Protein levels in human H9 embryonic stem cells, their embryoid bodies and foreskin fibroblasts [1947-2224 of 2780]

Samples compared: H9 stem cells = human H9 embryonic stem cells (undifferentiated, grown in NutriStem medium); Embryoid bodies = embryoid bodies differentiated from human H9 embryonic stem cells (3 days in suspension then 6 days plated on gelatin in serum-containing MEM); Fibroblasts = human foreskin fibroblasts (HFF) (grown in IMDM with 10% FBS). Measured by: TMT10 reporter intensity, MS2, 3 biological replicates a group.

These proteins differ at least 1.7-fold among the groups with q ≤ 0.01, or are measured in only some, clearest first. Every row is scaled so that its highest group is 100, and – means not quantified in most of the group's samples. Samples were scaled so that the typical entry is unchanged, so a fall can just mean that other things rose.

Symbol,Description,H9 stem cells,Embryoid bodies,Fibroblasts
TAF10,Transcription initiation factor TFIID subunit 10,100,83,49
EEF2K,Eukaryotic elongation factor 2 kinase,64,54,100
FKBP15,FK506-binding protein 15,55,55,100
COL11A1,Collagen alpha-1(XI) chain,53,100,63
TEX10,Testis-expressed protein 10,100,86,54
UNG,Uracil-DNA glycosylase,100,88,52
ACYP1,Acylphosphatase-1,51,100,63
AAMDC,Mth938 domain-containing protein,54,66,100
FABP5,Fatty acid-binding protein 5,100,94,52
PXYLP1,2-phosphoxylose phosphatase 1,56,54,100
RAB1B,Ras-related protein Rab-1B,58,55,100
RRP1B,Ribosomal RNA processing protein 1 homolog B,100,80,54
ESYT1,Extended synaptotagmin-1,54,56,100
DLGAP5,Disks large-associated protein 5,100,66,54
EPB41L1,Band 4.1-like protein 1,54,82,100
SFT2D3,Vesicle transport protein SFT2C,82,100,49
COMMD5,COMM domain-containing protein 5,48,70,100
UFL1,E3 UFM1-protein ligase 1,54,65,100
PLEKHB2,Pleckstrin homology domain-containing family B member 2,45,35,100
HEBP2,Heme-binding protein 2,55,61,100
TOR1A,Torsin-1A,55,58,100
ID1,DNA-binding protein inhibitor ID-1,100,62,55
RAB5B,Ras-related protein Rab-5B,53,72,100
LAD1,Ladinin-1,100,60,55
HELB,DNA helicase B,100,56,38
SP3,Transcription factor Sp3,85,100,51
RABEP2,Rab GTPase-binding effector protein 2,54,67,100
SAFB,Scaffold attachment factor B1,97,100,55
CDC20,Cell division cycle protein 20 homolog,100,55,58
MAP7D1,MAP7 domain-containing protein 1,55,61,100
SNX14,Sorting nexin-14,36,48,100
SPPL2A,Signal peptide peptidase-like 2A,61,54,100
VPS37A,Vacuolar protein sorting-associated protein 37A,61,53,100
NCAPG2,Condensin-2 complex subunit G2,100,77,54
RNASEH2B,Ribonuclease H2 subunit B,100,81,54
PCP4L1,Purkinje cell protein 4-like protein 1,100,55,37
FAR2,Fatty acyl-CoA reductase 2,100,47,57
SPTBN2,"Spectrin beta chain, non-erythrocytic 2",68,100,54
FANCD2,Fanconi anemia group D2 protein,100,80,54
STK38L,Serine/threonine-protein kinase 38-like,82,100,54
SMURF2,E3 ubiquitin-protein ligase SMURF2,43,51,100
COL4A1,Collagen alpha-1(IV) chain,44,100,87
SELENOT,Thioredoxin reductase-like selenoprotein T,57,54,100
RIOK3,Serine/threonine-protein kinase RIO3,59,52,100
VPS72,Vacuolar protein sorting-associated protein 72 homolog,95,100,55
TBPL1,TATA box-binding protein-like 1,100,97,55
APBA1,Amyloid-beta A4 precursor protein-binding family A member 1,53,99,100
USP4,Ubiquitin carboxyl-terminal hydrolase 4,55,59,100
POLG2,DNA polymerase subunit gamma-2,95,100,54
PTPRZ1,Receptor-type tyrosine-protein phosphatase zeta,94,100,50
ZDHHC5,Palmitoyltransferase ZDHHC5,54,57,100
FEZ2,Fasciculation and elongation protein zeta-2,52,56,100
CLEC18C/CLEC18A/CLEC18B,C-type lectin domain family 18 member C,45,100,39
FLNA,Filamin-A,55,58,100
BMPR2,Bone morphogenetic protein receptor type-2,44,54,100
ZNF292,Zinc finger protein 292,77,100,55
MAP1LC3B/MAP1LC3B2,Microtubule-associated protein 1 light chain 3 beta,52,61,100
FN3K,Fructosamine-3-kinase,48,100,68
NOG,Noggin,50,86,100
IKBKG,NF-kappa-B essential modulator,55,59,100
HNRNPC,Heterogeneous nuclear ribonucleoprotein C,96,100,55
ARGLU1,Arginine and glutamate-rich protein 1,86,100,54
RRAGC,Ras-related GTP-binding protein C,55,62,100
SEC23A,Protein transport protein Sec23A,55,63,100
ZFHX4,Zinc finger homeobox protein 4,50,100,77
MINDY3,Ubiquitin carboxyl-terminal hydrolase MINDY-3,55,57,100
ABR,Active breakpoint cluster region-related protein,55,90,100
RAD50,DNA repair protein RAD50,80,100,55
H0YC42,Tumor protein D52,100,93,56
TAOK1,Serine/threonine-protein kinase TAO1,55,63,100
GSDME,Gasdermin-E,54,75,100
ALKBH2,DNA oxidative demethylase ALKBH2,100,93,54
POLR3D,DNA-directed RNA polymerase III subunit RPC4,100,87,55
SLC39A14,Metal cation symporter ZIP14,100,52,85
PTEN,"Phosphatidylinositol 3,4,5-trisphosphate 3-phosphatase and dual-specificity protein phosphatase PTEN",55,55,100
SPON1,Spondin-1,50,100,64
RABGAP1L,Rab GTPase-activating protein 1-like,55,58,100
COMMD9,COMM domain-containing protein 9,53,66,100
TCF7L2,Transcription factor 7-like 2,100,90,52
LHX5/LHX1,LIM/homeobox protein Lhx5,50,100,53
LIMCH1,LIM and calponin homology domains-containing protein 1,54,100,74
TLE1,Transducin-like enhancer protein 1,100,70,53
KIF13A,Kinesin-like protein KIF13A,55,61,100
KIF21A,Kinesin-like protein KIF21A,100,90,55
NIT2,Omega-amidase NIT2,55,74,100
MAPK8IP3,C-Jun-amino-terminal kinase-interacting protein 3,45,100,98
NID2,Nidogen-2,55,100,64
PSRC1,Proline/serine-rich coiled-coil protein 1,100,75,53
CRTC3,CREB-regulated transcription coactivator 3,53,71,100
NRDC,Nardilysin,81,55,100
PRR14L,Protein PRR14L,100,78,55
DZIP3,E3 ubiquitin-protein ligase DZIP3,100,79,55
PMS1,PMS1 protein homolog 1,100,87,55
MAN2B2,Epididymis-specific alpha-mannosidase,39,57,100
TXLNA,Alpha-taxilin,73,55,100
DTX3L,E3 ubiquitin-protein ligase DTX3L,97,50,100
TRIP11,Thyroid receptor-interacting protein 11,59,56,100
KIF1C,Kinesin-like protein KIF1C,56,57,100
TBX2,T-box transcription factor TBX2,46,86,100
NPTN,Neuroplastin,56,57,100
SALL3,Sal-like protein 3,100,75,54
MEMO1,Protein MEMO1,63,54,100
SBNO2,Protein strawberry notch homolog 2,100,95,48
ATP8B2,Phospholipid-transporting ATPase ID,44,43,100
RABGGTA,Geranylgeranyl transferase type-2 subunit alpha,55,66,100
DDX17,Probable ATP-dependent RNA helicase DDX17,81,100,55
CSF1,Macrophage colony-stimulating factor 1,37,44,100
ZNF668,Zinc finger protein 668,100,88,50
TDRKH,Tudor and KH domain-containing protein,100,80,50
PUDP,Pseudouridine-5'-phosphatase,73,100,55
FNDC3A,Fibronectin type-III domain-containing protein 3A,55,79,100
POLA2,DNA polymerase alpha subunit B,100,87,55
CDK9,Cyclin-dependent kinase 9,100,86,55
LMTK2,Serine/threonine-protein kinase LMTK2,51,61,100
CRYBB3,Beta-crystallin B3,47,100,59
ACAA1,"3-ketoacyl-CoA thiolase, peroxisomal",70,55,100
MCFD2,Multiple coagulation factor deficiency protein 2,47,70,100
ZFAND5,AN1-type zinc finger protein 5,100,63,56
TKFC,Triokinase/FMN cyclase,73,100,54
KIFAP3,Kinesin-associated protein 3,51,68,100
CHST4,Carbohydrate sulfotransferase 4,100,42,38
SUGP2,SURP and G-patch domain-containing protein 2,66,100,55
RMDN1,Regulator of microtubule dynamics protein 1,55,64,100
ITGB5,Integrin beta-5,83,55,100
TMEM132A,Transmembrane protein 132A,96,100,55
NFXL1,NF-X1-type zinc finger protein NFXL1,100,90,56
PPAT,Amidophosphoribosyltransferase,99,100,56
PLSCR3,Phospholipid scramblase 3,56,61,100
CLGN,Calmegin,54,100,55
NOL4L,Nucleolar protein 4-like,44,100,65
SLC5A3,Sodium/myo-inositol cotransporter,62,100,54
VPS16,Vacuolar protein sorting-associated protein 16 homolog,56,64,100
DBI,Acyl-CoA-binding protein,100,88,49
GLTP,Glycolipid transfer protein,42,45,100
ABCC3,ATP-binding cassette sub-family C member 3,46,47,100
VGF,Neurosecretory protein VGF,100,53,53
PCCA,"Propionyl-CoA carboxylase alpha chain, mitochondrial",93,100,56
KDM3B,Lysine-specific demethylase 3B,84,100,55
PRORP,Mitochondrial ribonuclease P catalytic subunit,100,66,55
USE1,Vesicle transport protein USE1,51,61,100
HSPA5,Endoplasmic reticulum chaperone BiP,63,56,100
SP4,Transcription factor Sp4,89,100,52
KIF2C,Kinesin-like protein KIF2C,100,70,55
ECT2,Protein ECT2,100,73,55
PRPF38A,Pre-mRNA-splicing factor 38A,100,99,57
PIK3R1,Phosphatidylinositol 3-kinase regulatory subunit alpha,55,55,100
SORBS2,Sorbin and SH3 domain-containing protein 2,100,78,55
MYO9B,Unconventional myosin-IXb,56,63,100
RIC8A,Chaperone Ric-8A,55,64,100
NENF,Neudesin,64,55,100
ANGEL2,Protein angel homolog 2,91,100,55
SLC8A2,Sodium/calcium exchanger 2,100,74,49
GTF2I,General transcription factor II-I,94,100,56
ZNF24,Zinc finger protein 24,87,100,56
DNAJB6,DnaJ homolog subfamily B member 6,100,69,55
RAB39B,Ras-related protein Rab-39B,100,85,52
RFC5,Replication factor C subunit 5,100,100,57
CLUH,Clustered mitochondria protein homolog,100,55,74
SRRM1,Serine/arginine repetitive matrix protein 1,100,97,56
AAAS,Aladin,100,82,56
GFPT1,Glutamine--fructose-6-phosphate aminotransferase [isomerizing] 1,80,56,100
KIAA0513,Uncharacterized protein KIAA0513,37,43,100
ZNF22,Zinc finger protein 22,77,100,55
CSDE1,Cold shock domain-containing protein E1,100,56,88
FAM91A1,Protein FAM91A1,55,74,100
CTCF,Transcriptional repressor CTCF,100,100,57
PLCG2,"1-phosphatidylinositol 4,5-bisphosphate phosphodiesterase gamma-2",69,100,53
MAPK3,Mitogen-activated protein kinase 3,56,67,100
CASZ1,Zinc finger protein castor homolog 1,54,100,49
HNRNPR,Heterogeneous nuclear ribonucleoprotein R,77,100,55
LRRC4B,Leucine-rich repeat-containing protein 4B,47,100,46
DNAJC3,DnaJ homolog subfamily C member 3,69,56,100
RBBP4,Histone-binding protein RBBP4,90,100,56
FAM114A2,Protein FAM114A2,56,77,100
RASGRP2,RAS guanyl-releasing protein 2,100,64,45
NLN,"Neurolysin, mitochondrial",100,72,56
STAG2,Cohesin subunit SA-2,95,100,57
PIP4K2A,Phosphatidylinositol 5-phosphate 4-kinase type-2 alpha,62,56,100
MYO5C,Unconventional myosin-Vc,89,100,56
NIN,Ninein,49,49,100
C6orf132,Uncharacterized protein C6orf132,100,54,59
RGMB,Repulsive guidance molecule B,45,50,100
KLF3,Krueppel-like factor 3,47,100,55
TDP1,Tyrosyl-DNA phosphodiesterase 1,93,100,56
UBE2I,SUMO-conjugating enzyme UBC9,85,100,56
COLGALT1,Procollagen galactosyltransferase 1,56,64,100
XPO5,Exportin-5,100,90,56
NAF1,H/ACA ribonucleoprotein complex non-core subunit NAF1,100,74,51
ZFP82,Zinc finger protein 82 homolog,100,78,51
SDF4,45 kDa calcium-binding protein,61,56,100
FAHD1,"Oxaloacetate tautomerase FAHD1, mitochondrial",57,60,100
ACBD3,Golgi resident protein GCP60,59,57,100
DDHD2,Triacylglycerol hydrolase DDHD2,56,100,82
ING1,Inhibitor of growth protein 1,84,100,51
SMARCA1,SWI/SNF-related matrix-associated actin-dependent regulator of chromatin subfamily A member 1,100,96,57
PAMR1,Inactive serine protease PAMR1,55,100,95
ZC3HAV1,Zinc finger CCCH-type antiviral protein 1,90,56,100
ARL1,ADP-ribosylation factor-like protein 1,65,56,100
DHRS3,Short-chain dehydrogenase/reductase 3,100,49,59
STX10,Syntaxin-10,47,58,100
HMGB1/HMGB1P1,High mobility group protein B1,86,100,54
LGALSL,Galectin-related protein,80,100,54
ZCCHC10,Zinc finger CCHC domain-containing protein 10,96,100,48
ARID2,AT-rich interactive domain-containing protein 2,95,100,57
LEFTY2,Left-right determination factor 2,59,100,53
CDON,Cell adhesion molecule-related/down-regulated by oncogenes,54,100,69
RSF1,Remodeling and spacing factor 1,86,100,56
ATP6V1E1,V-type proton ATPase subunit E 1,56,66,100
ADNP,Activity-dependent neuroprotector homeobox protein,82,100,56
NTAN1,Protein N-terminal asparagine amidohydrolase,58,56,100
WDR18,WD repeat-containing protein 18,100,90,56
PSPC1,Paraspeckle component 1,93,100,57
PKD2,Polycystin-2,57,58,100
SEC61B,Protein transport protein Sec61 subunit beta,70,55,100
TSPYL1,Testis-specific Y-encoded-like protein 1,74,55,100
PANK3,Pantothenate kinase 3,49,61,100
SYT7,Synaptotagmin-7,51,100,57
CYTH3,Cytohesin-3,53,50,100
NAPRT,Nicotinate phosphoribosyltransferase,84,100,56
GMDS,"GDP-mannose 4,6 dehydratase",100,67,56
MYH10,Myosin-10,86,100,56
BMP1,Bone morphogenetic protein 1,52,62,100
CCNB2,G2/mitotic-specific cyclin-B2,100,64,54
DOHH,Deoxyhypusine hydroxylase,59,56,100
SART3,"Spliceosome associated factor 3, U4/U6 recycling protein",86,100,56
SORCS2,VPS10 domain-containing receptor SorCS2,54,100,47
PTK2B,Protein-tyrosine kinase 2-beta,43,100,82
NFYC,Nuclear transcription factor Y subunit gamma,100,100,57
SCAMP3,Secretory carrier-associated membrane protein 3,57,57,100
LRRC57,Leucine-rich repeat-containing protein 57,55,100,77
TDP2,Tyrosyl-DNA phosphodiesterase 2,100,92,56
FKBP4,Peptidyl-prolyl cis-trans isomerase FKBP4,100,74,56
PAK3,Serine/threonine-protein kinase PAK 3,64,100,50
PMM2,Phosphomannomutase 2,76,54,100
EMC7,Endoplasmic reticulum membrane protein complex subunit 7,70,56,100
MYSM1,Deubiquitinase MYSM1,100,77,54
UBE2G1,Ubiquitin-conjugating enzyme E2 G1,100,83,56
SREK1,Splicing regulatory glutamine/lysine-rich protein 1,77,100,56
FAH,Fumarylacetoacetase,57,64,100
CCDC12,Coiled-coil domain-containing protein 12,93,100,56
RAD21,Double-strand-break repair protein rad21 homolog,87,100,57
SFXN2,Sideroflexin-2,98,100,52
ELMO1,Engulfment and cell motility protein 1,79,100,51
NEFM,Neurofilament medium polypeptide,100,57,58
RAB14,Ras-related protein Rab-14,57,61,100
COX17,Cytochrome c oxidase copper chaperone,100,81,54
SNX11,Sorting nexin-11,44,56,100
ISOC1,Isochorismatase domain-containing protein 1,100,92,56
SECISBP2,Selenocysteine insertion sequence-binding protein 2,100,79,55
ATM,Serine-protein kinase ATM,71,100,56
POLI,DNA polymerase iota,84,100,55
COA7,Cytochrome c oxidase assembly factor 7,100,77,56
CDK5RAP3,CDK5 regulatory subunit-associated protein 3,56,68,100
FLVCR1,Choline/ethanolamine transporter FLVCR1,100,61,51
RRM2,Ribonucleoside-diphosphate reductase subunit M2,100,57,59
AURKB,Aurora kinase B,100,66,57
RNASEH2A,Ribonuclease H2 subunit A,100,77,57
ABLIM1,Actin-binding LIM protein 1,58,100,58
FUS,RNA-binding protein FUS,90,100,57
WDR83,WD repeat domain-containing protein 83,100,69,47
LARGE2,Xylosyl- and glucuronyltransferase LARGE2,100,63,52
SH3BGRL2,SH3 domain-binding glutamic acid-rich-like protein 2,56,100,56
COMMD2,COMM domain-containing protein 2,56,80,100
KDSR,3-ketodihydrosphingosine reductase,56,70,100
LIN54,Protein lin-54 homolog,53,100,65
PHLDA1,Pleckstrin homology-like domain family A member 1,68,49,100
WIPF3,WAS/WASL-interacting protein family member 3,100,92,42
TUT4,Terminal uridylyltransferase 4,77,100,56
DLG3,Disks large homolog 3,100,94,58
MAGOH,Protein mago nashi homolog,84,100,57
SPAG1,Sperm-associated antigen 1,46,67,100
NCS1,Neuronal calcium sensor 1,57,61,100
DDX55,ATP-dependent RNA helicase DDX55,100,79,56
POFUT2,GDP-fucose protein O-fucosyltransferase 2,56,76,100
AZI2,5-azacytidine-induced protein 2,53,56,100
SMC1A,Structural maintenance of chromosomes protein 1A,91,100,57
WRN,Bifunctional 3'-5' exonuclease/ATP-dependent helicase WRN,90,100,57
GYG1,Glycogenin-1,57,70,100